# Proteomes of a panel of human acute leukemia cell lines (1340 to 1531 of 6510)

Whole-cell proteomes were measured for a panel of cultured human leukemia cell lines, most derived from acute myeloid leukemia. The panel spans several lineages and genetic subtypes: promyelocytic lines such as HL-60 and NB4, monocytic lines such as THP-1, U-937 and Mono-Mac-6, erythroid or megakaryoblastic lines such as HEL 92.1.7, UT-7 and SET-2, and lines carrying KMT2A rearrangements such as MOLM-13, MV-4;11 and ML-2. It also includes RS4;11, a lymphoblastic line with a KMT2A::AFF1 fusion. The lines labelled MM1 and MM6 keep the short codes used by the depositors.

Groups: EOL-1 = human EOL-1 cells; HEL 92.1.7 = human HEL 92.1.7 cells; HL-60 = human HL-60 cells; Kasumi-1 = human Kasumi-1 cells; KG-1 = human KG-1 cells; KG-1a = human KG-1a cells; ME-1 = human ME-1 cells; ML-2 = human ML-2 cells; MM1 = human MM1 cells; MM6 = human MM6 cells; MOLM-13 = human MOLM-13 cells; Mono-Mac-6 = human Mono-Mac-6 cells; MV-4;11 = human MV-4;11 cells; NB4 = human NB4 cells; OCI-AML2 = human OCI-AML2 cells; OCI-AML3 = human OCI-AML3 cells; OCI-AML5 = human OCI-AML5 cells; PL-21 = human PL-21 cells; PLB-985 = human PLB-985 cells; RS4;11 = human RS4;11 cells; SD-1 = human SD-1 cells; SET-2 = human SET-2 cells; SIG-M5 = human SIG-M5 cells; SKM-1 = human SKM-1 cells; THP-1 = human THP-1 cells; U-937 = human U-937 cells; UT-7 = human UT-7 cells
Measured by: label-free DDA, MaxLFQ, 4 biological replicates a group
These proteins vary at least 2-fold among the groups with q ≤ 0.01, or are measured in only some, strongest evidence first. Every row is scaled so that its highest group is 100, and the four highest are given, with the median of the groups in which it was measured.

Gene name	Protein id	Levels
NT5C	Q8TCD5	OCI-AML3 (100), Kasumi-1 (88), SIG-M5 (84), ME-1 (82), median of 27 (46)
EML3	Q32P44	ME-1 (100), MM1 (97), SKM-1 (92), MV-4;11 (77), median of 27 (49)
STK24	Q9Y6E0	SET-2 (100), MM6 (87), HEL 92.1.7 (78), KG-1a (73), median of 27 (43)
TMPO	P42166	NB4 (100), ML-2 (92), RS4;11 (87), SIG-M5 (87), median of 27 (44)
SCO2	O43819	HL-60 (100), MV-4;11 (98), NB4 (74), PLB-985 (69), median of 27 (48)
CD82	P27701	UT-7 (100), ML-2 (54), SD-1 (53), SET-2 (47), median of 21 (24)
GNAQ	P50148	OCI-AML5 (100), Mono-Mac-6 (86), MM6 (84), Kasumi-1 (81), median of 27 (46)
TJP2	Q9UDY2	SD-1 (100), KG-1a (91), UT-7 (65), HEL 92.1.7 (53), median of 15 (23)
VKORC1	Q9BQB6	HL-60 (100), U-937 (79), MM1 (72), ME-1 (66), median of 24 (43)
TSFM	P43897	HL-60 (100), ML-2 (55), SIG-M5 (53), NB4 (48), median of 27 (29)
PGM3	O95394	PL-21 (100), MOLM-13 (92), MM6 (87), EOL-1 (85), median of 27 (54)
TTK	P33981	UT-7 (100), HEL 92.1.7 (45), KG-1 (39), RS4;11 (36), median of 27 (26)
RABGAP1L	Q5R372	SD-1 (100), OCI-AML5 (89), MV-4;11 (88), Mono-Mac-6 (74), median of 27 (47)
NECTIN1	Q15223	KG-1a (100), SKM-1 (87), ME-1 (66), UT-7 (25), median of 14 (10)
SH3GLB2	Q9NR46	RS4;11 (100), SD-1 (75), SET-2 (74), KG-1a (67), median of 27 (38)
NIPSNAP3A	Q9UFN0	ML-2 (100), HL-60 (97), UT-7 (66), MOLM-13 (49), median of 27 (25)
MBOAT7	Q96N66	Kasumi-1 (100), HL-60 (97), ME-1 (95), MM1 (77), median of 27 (35)
PEX11B	O96011	HL-60 (100), ML-2 (67), ME-1 (63), SKM-1 (53), median of 27 (39)
SMARCD1	Q96GM5	UT-7 (100), HEL 92.1.7 (84), RS4;11 (75), MM6 (70), median of 27 (45)
SEC62	Q99442	HL-60 (100), MM1 (63), OCI-AML2 (58), Mono-Mac-6 (53), median of 27 (31)
SCRN1	Q12765	KG-1a (100), SKM-1 (80), SET-2 (79), SD-1 (77), median of 10 (40)
ZNF280C	Q8ND82	PLB-985 (100), RS4;11 (92), KG-1 (90), Kasumi-1 (86), median of 27 (42)
PGRMC1	O00264	HL-60 (100), PLB-985 (53), KG-1a (52), U-937 (48), median of 27 (31)
VCL	P18206	MM1 (100), ME-1 (90), PL-21 (83), Mono-Mac-6 (68), median of 27 (35)
HM13	Q8TCT9	U-937 (100), HL-60 (61), PL-21 (61), UT-7 (49), median of 27 (33)
NUCKS1	Q9H1E3	OCI-AML2 (100), MV-4;11 (90), SIG-M5 (73), EOL-1 (63), median of 27 (45)
HBS1L	Q9Y450	UT-7 (100), SET-2 (53), MM6 (43), Mono-Mac-6 (42), median of 27 (24)
CARD8	Q9Y2G2	MV-4;11 (100), EOL-1 (93), KG-1a (87), MOLM-13 (70), median of 24 (49)
COQ5	Q5HYK3	ME-1 (100), OCI-AML3 (54), MM1 (52), HL-60 (48), median of 27 (26)
STT3A	P46977	HL-60 (100), ME-1 (80), THP-1 (65), Mono-Mac-6 (63), median of 27 (45)
KIF11	P52732	RS4;11 (100), KG-1 (76), SKM-1 (69), SET-2 (65), median of 27 (39)
GATD3	P0DPI2	SET-2 (100), HL-60 (97), Kasumi-1 (71), Mono-Mac-6 (69), median of 27 (35)
LAMP1	P11279	PL-21 (100), U-937 (63), MM6 (54), Mono-Mac-6 (53), median of 27 (28)
PDHB	P11177	HL-60 (100), ME-1 (66), Kasumi-1 (57), KG-1 (55), median of 27 (37)
CHID1	Q9BWS9	HL-60 (100), ME-1 (83), MM1 (70), Kasumi-1 (63), median of 27 (30)
RRAS	P10301	SET-2 (100), SD-1 (85), MOLM-13 (61), UT-7 (46), median of 21 (31)
FAM114A2	Q9NRY5	MM1 (100), SKM-1 (88), OCI-AML2 (75), MV-4;11 (69), median of 27 (58)
SPTBN2	O15020	UT-7 (100), RS4;11 (18), SET-2 (3), HL-60 (2), median of 8 (1)
B3GAT3	O94766	MM1 (100), MM6 (81), Mono-Mac-6 (68), ML-2 (63), median of 26 (40)
UBQLN2	Q9UHD9	EOL-1 (100), ML-2 (46), SD-1 (45), Kasumi-1 (40), median of 27 (32)
TRIAP1	O43715	SIG-M5 (100), OCI-AML3 (61), SD-1 (60), MV-4;11 (55), median of 26 (37)
SLC1A5	Q15758	NB4 (100), HL-60 (62), HEL 92.1.7 (46), KG-1a (45), median of 27 (31)
RPLP1	P05386	OCI-AML2 (100), OCI-AML5 (97), SIG-M5 (84), NB4 (60), median of 27 (32)
STK38	Q15208	UT-7 (100), RS4;11 (70), MOLM-13 (41), U-937 (38), median of 27 (30)
CALB2	P22676	HEL 92.1.7 (100), UT-7 (26), SET-2 (6), MM6 (<1)
SLC25A12	O75746	ME-1 (100), SD-1 (65), U-937 (65), KG-1a (42), median of 27 (28)
ARL3	P36405	U-937 (100), RS4;11 (92), HEL 92.1.7 (91), SD-1 (84), median of 27 (47)
TMEM33	P57088	HL-60 (100), NB4 (69), U-937 (67), MM6 (64), median of 27 (37)
DARS2	Q6PI48	ML-2 (100), HL-60 (78), SKM-1 (58), OCI-AML2 (58), median of 27 (35)
LRRC8D	Q7L1W4	SKM-1 (100), SIG-M5 (73), MM1 (65), MV-4;11 (63), median of 27 (48)
NDUFA6	P56556	THP-1 (100), OCI-AML5 (97), HL-60 (97), SD-1 (95), median of 27 (60)
JUND	P17535	MV-4;11 (100), MOLM-13 (89), KG-1a (58), EOL-1 (57), median of 23 (23)
MAP3K20	Q9NYL2	Mono-Mac-6 (100), MM6 (91), EOL-1 (84), MV-4;11 (77), median of 26 (52)
RHOT2	Q8IXI1	HL-60 (100), SD-1 (56), MV-4;11 (55), OCI-AML3 (55), median of 27 (42)
SYVN1	Q86TM6	HL-60 (100), MM6 (47), Mono-Mac-6 (46), RS4;11 (44), median of 27 (32)
WDR55	Q9H6Y2	PLB-985 (100), Kasumi-1 (70), HL-60 (68), SIG-M5 (63), median of 27 (48)
PSME1	Q06323	SD-1 (100), RS4;11 (79), SET-2 (76), ME-1 (71), median of 27 (44)
PPIE	Q9UNP9	THP-1 (100), SET-2 (45), UT-7 (41), HEL 92.1.7 (36), median of 27 (26)
RP2	O75695	SKM-1 (100), NB4 (79), MM6 (79), Mono-Mac-6 (76), median of 27 (54)
PRDX4	Q13162	HL-60 (100), U-937 (62), Kasumi-1 (60), NB4 (55), median of 27 (36)
PDCD4	Q53EL6	SET-2 (100), OCI-AML5 (78), Kasumi-1 (73), OCI-AML2 (70), median of 27 (39)
MIDEAS	Q6PJG2	ME-1 (100), Kasumi-1 (84), KG-1a (78), SET-2 (64), median of 26 (37)
CTPS1	P17812	THP-1 (100), HEL 92.1.7 (42), SKM-1 (31), RS4;11 (31), median of 27 (26)
HADHA	P40939	HL-60 (100), MM1 (81), ML-2 (68), Mono-Mac-6 (64), median of 27 (50)
OTUD6B	Q8N6M0	KG-1 (100), ME-1 (69), HEL 92.1.7 (64), MOLM-13 (61), median of 27 (33)
PTPRA	P18433	ME-1 (100), MOLM-13 (65), PL-21 (65), KG-1a (64), median of 27 (41)
SRI	P30626	KG-1 (100), RS4;11 (84), SET-2 (80), UT-7 (78), median of 27 (36)
LMAN1	P49257	HL-60 (100), ME-1 (42), PLB-985 (41), Kasumi-1 (40), median of 27 (24)
RRBP1	Q9P2E9	UT-7 (100), KG-1a (76), Mono-Mac-6 (76), OCI-AML3 (72), median of 27 (44)
CALCOCO2	Q13137	Mono-Mac-6 (100), UT-7 (92), U-937 (92), SIG-M5 (92), median of 27 (67)
ANKLE2	Q86XL3	ML-2 (100), NB4 (99), UT-7 (72), RS4;11 (66), median of 27 (54)
USP28	Q96RU2	ME-1 (100), KG-1a (68), NB4 (52), SET-2 (51), median of 25 (31)
CHD1L	Q86WJ1	Kasumi-1 (100), PLB-985 (96), OCI-AML5 (81), SKM-1 (77), median of 27 (55)
SMIM11	P58511	ME-1 (100), SKM-1 (82), HL-60 (69), U-937 (62), median of 24 (31)
ABRACL	Q9P1F3	PL-21 (100), U-937 (52), OCI-AML2 (48), MOLM-13 (47), median of 27 (30)
RNH1	P13489	OCI-AML2 (100), MV-4;11 (92), MM1 (89), OCI-AML3 (84), median of 27 (43)
CD70	P32970	SD-1 (100), SKM-1 (84), SIG-M5 (76), MOLM-13 (54), median of 21 (22)
LIPA	P38571	MV-4;11 (100), MOLM-13 (99), ME-1 (69), SIG-M5 (66), median of 27 (38)
PGD	P52209	SKM-1 (100), SET-2 (78), EOL-1 (74), PL-21 (74), median of 27 (52)
CLIP1	P30622	SD-1 (100), OCI-AML3 (60), OCI-AML5 (58), SKM-1 (58), median of 27 (43)
TMEM160	Q9NX00	NB4 (100), HL-60 (81), MOLM-13 (64), MV-4;11 (61), median of 27 (36)
MYBBP1A	Q9BQG0	U-937 (100), OCI-AML2 (94), SD-1 (93), UT-7 (92), median of 27 (77)
SUN1	O94901	HL-60 (100), Kasumi-1 (76), MM6 (71), SET-2 (58), median of 25 (36)
PYCR2	Q96C36	SIG-M5 (100), HL-60 (99), SKM-1 (92), SET-2 (72), median of 27 (49)
GALNT1	Q10472	Kasumi-1 (100), ME-1 (82), SET-2 (69), MM1 (65), median of 27 (30)
PCYOX1	Q9UHG3	NB4 (100), HL-60 (92), MOLM-13 (68), Kasumi-1 (61), median of 27 (40)
ATL3	Q6DD88	HL-60 (100), ML-2 (100), OCI-AML3 (70), KG-1a (65), median of 27 (42)
L2HGDH	Q9H9P8	HL-60 (100), HEL 92.1.7 (85), KG-1a (83), ME-1 (68), median of 27 (33)
SPN	P16150	MOLM-13 (100), OCI-AML2 (71), UT-7 (69), MV-4;11 (67), median of 27 (42)
HIKESHI	Q53FT3	KG-1a (100), ME-1 (88), NB4 (77), SET-2 (60), median of 27 (34)
GNPNAT1	Q96EK6	KG-1a (100), ME-1 (99), UT-7 (84), SET-2 (82), median of 26 (38)
DNAJA2	O60884	Kasumi-1 (100), HL-60 (34), NB4 (34), RS4;11 (31), median of 27 (27)
YLPM1	P49750	KG-1a (100), SET-2 (99), RS4;11 (86), OCI-AML3 (85), median of 27 (59)
STK11IP	Q8N1F8	HL-60 (100), SKM-1 (83), MV-4;11 (81), ML-2 (71), median of 27 (53)
TCAF1	Q9Y4C2	RS4;11 (100), NB4 (54), SKM-1 (35), HL-60 (21), median of 20 (9)
OTUD4	Q01804	OCI-AML2 (100), EOL-1 (85), MV-4;11 (83), ME-1 (79), median of 26 (59)
DNAJC19	Q96DA6	HL-60 (100), ME-1 (40), KG-1 (39), UT-7 (37), median of 27 (28)
NDUFS6	O75380	OCI-AML3 (100), MV-4;11 (90), MOLM-13 (82), SIG-M5 (73), median of 27 (43)
CGGBP1	Q9UFW8	RS4;11 (100), MM6 (83), SKM-1 (82), U-937 (81), median of 27 (54)
GOPC	Q9HD26	UT-7 (100), NB4 (59), ML-2 (54), HL-60 (51), median of 27 (39)
IRAK4	Q9NWZ3	ML-2 (100), PL-21 (71), MV-4;11 (55), MOLM-13 (51), median of 27 (32)
ABHD12	Q8N2K0	MOLM-13 (100), PL-21 (84), ME-1 (65), SKM-1 (56), median of 27 (36)
FAHD2A	Q96GK7	SIG-M5 (100), HL-60 (99), NB4 (76), KG-1 (75), median of 27 (40)
SNX12	Q9UMY4	SET-2 (100), U-937 (77), ME-1 (63), UT-7 (54), median of 27 (40)
PINX1	Q96BK5	RS4;11 (100), SIG-M5 (66), SD-1 (65), OCI-AML2 (62), median of 27 (38)
CDC20	Q12834	THP-1 (100), U-937 (41), UT-7 (40), SD-1 (33), median of 26 (20)
TMX2	Q9Y320	Mono-Mac-6 (100), MM6 (99), HL-60 (96), KG-1a (69), median of 27 (38)
NDUFAF7	Q7L592	HL-60 (100), MOLM-13 (63), U-937 (60), SKM-1 (58), median of 26 (37)
OAS2	P29728	SD-1 (100), RS4;11 (98), KG-1a (17), ME-1 (8), median of 7 (8)
DCTPP1	Q9H773	PLB-985 (100), SD-1 (75), SKM-1 (67), KG-1 (67), median of 27 (41)
IMPDH1	P20839	SKM-1 (100), PL-21 (82), NB4 (77), U-937 (73), median of 27 (50)
UBLCP1	Q8WVY7	SD-1 (100), SKM-1 (97), OCI-AML5 (80), UT-7 (76), median of 27 (62)
GSTZ1	O43708	MM1 (100), MV-4;11 (79), OCI-AML3 (67), RS4;11 (56), median of 23 (31)
PKLR	P30613	HEL 92.1.7 (100), UT-7 (42), SET-2 (15), Mono-Mac-6 (1), median of 11 (<1)
TYMS	P04818	U-937 (100), KG-1a (99), UT-7 (83), OCI-AML2 (54), median of 27 (40)
CD58	P19256	SD-1 (100), KG-1a (29), SET-2 (23), MM1 (20), median of 19 (13)
BCAT2	O15382	HL-60 (100), SET-2 (86), Kasumi-1 (73), KG-1a (70), median of 27 (35)
F5H0B0	F5H0B0	MOLM-13 (100), SD-1 (81), PL-21 (66), SET-2 (60), median of 27 (36)
SLC38A5	Q8WUX1	HL-60 (100), KG-1 (79), SD-1 (74), KG-1a (67), median of 25 (36)
IMPACT	Q9P2X3	MM1 (100), HL-60 (55), MM6 (53), Mono-Mac-6 (50), median of 23 (34)
RPS12	P25398	SD-1 (100), HEL 92.1.7 (86), MOLM-13 (85), OCI-AML3 (81), median of 27 (71)
MRPL28	Q13084	HL-60 (100), SD-1 (69), PLB-985 (61), SIG-M5 (60), median of 27 (43)
RMDN3	Q96TC7	HEL 92.1.7 (100), SET-2 (95), UT-7 (61), U-937 (60), median of 27 (38)
AP1S1	P61966	PL-21 (100), NB4 (95), SKM-1 (79), HEL 92.1.7 (77), median of 26 (55)
NME7	Q9Y5B8	UT-7 (100), HL-60 (43), ME-1 (37), KG-1 (35), median of 25 (25)
IDH2	P48735	ME-1 (100), EOL-1 (87), Kasumi-1 (86), ML-2 (83), median of 27 (41)
ZNRD2	O60232	SD-1 (100), PLB-985 (89), Mono-Mac-6 (89), KG-1a (76), median of 27 (47)
PRKCQ	Q04759	HEL 92.1.7 (100), UT-7 (41), KG-1a (40), SET-2 (23), median of 12 (3)
ATG3	Q9NT62	MM6 (100), Mono-Mac-6 (88), PL-21 (71), OCI-AML2 (62), median of 27 (34)
IDI1	Q13907	MV-4;11 (100), RS4;11 (94), HEL 92.1.7 (92), MOLM-13 (83), median of 27 (47)
FKBP15	Q5T1M5	Mono-Mac-6 (100), OCI-AML3 (88), ML-2 (83), MM1 (83), median of 27 (58)
PIKFYVE	Q9Y2I7	OCI-AML5 (100), THP-1 (93), MM6 (91), SET-2 (81), median of 27 (52)
WAS	P42768	U-937 (100), SKM-1 (54), OCI-AML5 (52), SIG-M5 (46), median of 27 (39)
GALM	Q96C23	MOLM-13 (100), MM1 (87), NB4 (71), EOL-1 (64), median of 16 (40)
GOSR2	O14653	SET-2 (100), UT-7 (91), PL-21 (32), SIG-M5 (31), median of 26 (20)
ESYT1	Q9BSJ8	HL-60 (100), SET-2 (86), THP-1 (80), UT-7 (78), median of 27 (41)
KDM3A	Q9Y4C1	HEL 92.1.7 (100), NB4 (94), MOLM-13 (66), UT-7 (56), median of 26 (40)
LRRFIP1	Q32MZ4	OCI-AML2 (100), OCI-AML5 (72), SKM-1 (72), SD-1 (60), median of 27 (48)
NDUFA10	O95299	HL-60 (100), MOLM-13 (72), MV-4;11 (58), SIG-M5 (54), median of 27 (38)
PTBP3	O95758	MV-4;11 (100), UT-7 (84), EOL-1 (72), RS4;11 (55), median of 27 (39)
CRABP1	P29762	THP-1 (100), SKM-1 (76), SET-2 (6), MM1 (5), median of 6 (5)
GLMP	Q8WWB7	THP-1 (100), PL-21 (68), MM6 (64), UT-7 (49), median of 16 (27)
ADI1	Q9BV57	RS4;11 (100), U-937 (89), NB4 (85), OCI-AML3 (79), median of 27 (46)
EIF4G3	O43432	OCI-AML3 (100), SET-2 (76), OCI-AML2 (67), MM6 (63), median of 27 (36)
ATP6V0D1	P61421	Mono-Mac-6 (100), SKM-1 (98), PL-21 (96), MM1 (87), median of 27 (58)
PLIN3	O60664	UT-7 (100), MV-4;11 (58), Mono-Mac-6 (53), MOLM-13 (48), median of 27 (32)
DNAJC11	Q9NVH1	HL-60 (100), UT-7 (57), HEL 92.1.7 (56), PLB-985 (52), median of 27 (37)
ZNF428	Q96B54	Kasumi-1 (100), U-937 (80), KG-1a (77), RS4;11 (73), median of 26 (42)
DYRK1A	Q13627	SET-2 (100), UT-7 (63), HEL 92.1.7 (48), ME-1 (46), median of 27 (23)
SKA3	Q8IX90	HEL 92.1.7 (100), RS4;11 (84), UT-7 (54), KG-1 (49), median of 26 (33)
RIOK1	Q9BRS2	KG-1 (100), SKM-1 (61), UT-7 (56), MM6 (44), median of 27 (28)
NR2C2AP	Q86WQ0	EOL-1 (100), MV-4;11 (98), PL-21 (80), MOLM-13 (64), median of 24 (44)
PLEKHO2	Q8TD55	PL-21 (100), SKM-1 (84), U-937 (70), OCI-AML3 (66), median of 27 (40)
BSG	P35613	HL-60 (100), PLB-985 (68), Mono-Mac-6 (65), NB4 (63), median of 27 (37)
BAX	Q07812	MV-4;11 (100), SIG-M5 (76), OCI-AML2 (76), SD-1 (73), median of 27 (28)
SPCS3	P61009	HL-60 (100), MOLM-13 (50), Mono-Mac-6 (49), SD-1 (47), median of 27 (39)
RABEP1	Q15276	SD-1 (100), PL-21 (95), RS4;11 (93), SET-2 (92), median of 27 (62)
CHMP4A	Q9BY43	SD-1 (100), OCI-AML5 (82), MM1 (73), RS4;11 (60), median of 25 (40)
GBP4	Q96PP9	KG-1a (100), SD-1 (39), HEL 92.1.7 (30), SET-2 (30), median of 19 (13)
ESYT2	A0FGR8	MOLM-13 (100), KG-1a (93), NB4 (90), HL-60 (86), median of 27 (68)
UBE2V2	Q15819	KG-1 (100), MOLM-13 (82), PL-21 (68), HEL 92.1.7 (64), median of 27 (39)
GSTK1	Q9Y2Q3	MM1 (100), Kasumi-1 (97), ML-2 (92), PL-21 (90), median of 27 (53)
HK2	P52789	Kasumi-1 (100), NB4 (83), OCI-AML5 (72), KG-1 (67), median of 27 (50)
CTSC	P53634	SD-1 (100), KG-1a (56), Mono-Mac-6 (55), NB4 (55), median of 27 (32)
BIRC6	Q9NR09	OCI-AML3 (100), SKM-1 (86), HEL 92.1.7 (85), U-937 (83), median of 27 (70)
NOP53	Q9NZM5	PLB-985 (100), Kasumi-1 (91), OCI-AML3 (80), KG-1 (68), median of 27 (44)
PSMB7	Q99436	U-937 (100), SET-2 (84), SIG-M5 (83), Mono-Mac-6 (82), median of 27 (68)
SLC25A19	Q9HC21	Kasumi-1 (100), ME-1 (98), THP-1 (79), HL-60 (78), median of 27 (56)
EIF2AK2	P19525	RS4;11 (100), SD-1 (89), SET-2 (86), KG-1 (78), median of 27 (46)
NIPSNAP2	O75323	ME-1 (100), HL-60 (95), Kasumi-1 (91), NB4 (82), median of 27 (45)
LRRC41	Q15345	SET-2 (100), KG-1 (85), RS4;11 (69), THP-1 (68), median of 27 (46)
MECP2	P51608	U-937 (100), SET-2 (96), NB4 (85), PL-21 (78), median of 27 (45)
RBPJ	Q06330	PL-21 (100), U-937 (84), THP-1 (77), SKM-1 (69), median of 27 (41)
DLAT	P10515	ME-1 (100), HL-60 (64), KG-1a (45), PLB-985 (39), median of 27 (25)
MEPCE	Q7L2J0	NB4 (100), Kasumi-1 (87), OCI-AML3 (80), UT-7 (77), median of 27 (51)
FBXO4	Q9UKT5	OCI-AML3 (100), MM1 (85), MV-4;11 (77), OCI-AML2 (61), median of 26 (28)
HPF1	Q9NWY4	ML-2 (100), Kasumi-1 (92), RS4;11 (92), THP-1 (89), median of 27 (62)
CBX5	P45973	THP-1 (100), RS4;11 (76), ML-2 (71), HEL 92.1.7 (65), median of 27 (31)
SLC4A2	P04920	OCI-AML3 (100), U-937 (88), ML-2 (84), MOLM-13 (73), median of 27 (37)
SEPHS2	Q99611	SET-2 (100), UT-7 (89), MM1 (82), MM6 (76), median of 27 (38)
PPAT	Q06203	Kasumi-1 (100), HEL 92.1.7 (61), SET-2 (60), HL-60 (54), median of 27 (34)
HADHB	P55084	HL-60 (100), MM1 (80), ML-2 (69), NB4 (67), median of 27 (50)
FANCD2	Q9BXW9	THP-1 (100), ML-2 (81), KG-1 (69), SKM-1 (68), median of 27 (39)
NDUFS1	P28331	HL-60 (100), MOLM-13 (81), MV-4;11 (73), OCI-AML5 (65), median of 27 (45)
CYB5R3	P00387	SET-2 (100), ME-1 (70), HL-60 (68), THP-1 (65), median of 27 (33)
RRM2	P31350	SD-1 (100), PL-21 (76), U-937 (74), RS4;11 (72), median of 27 (38)
TMEM87A	Q8NBN3	HL-60 (100), Mono-Mac-6 (98), OCI-AML2 (83), OCI-AML3 (83), median of 27 (49)
TYK2	P29597	SD-1 (100), MV-4;11 (73), UT-7 (72), MOLM-13 (69), median of 27 (32)
TOMM22	Q9NS69	HL-60 (100), KG-1a (68), PLB-985 (63), KG-1 (63), median of 27 (39)
CALM1	E7EMB3	SET-2 (100), KG-1a (72), NB4 (72), UT-7 (71), median of 27 (52)
ADPGK	Q9BRR6	HL-60 (100), ML-2 (94), THP-1 (74), MM1 (67), median of 27 (40)
GOT2	P00505	HL-60 (100), HEL 92.1.7 (70), NB4 (60), KG-1 (57), median of 27 (37)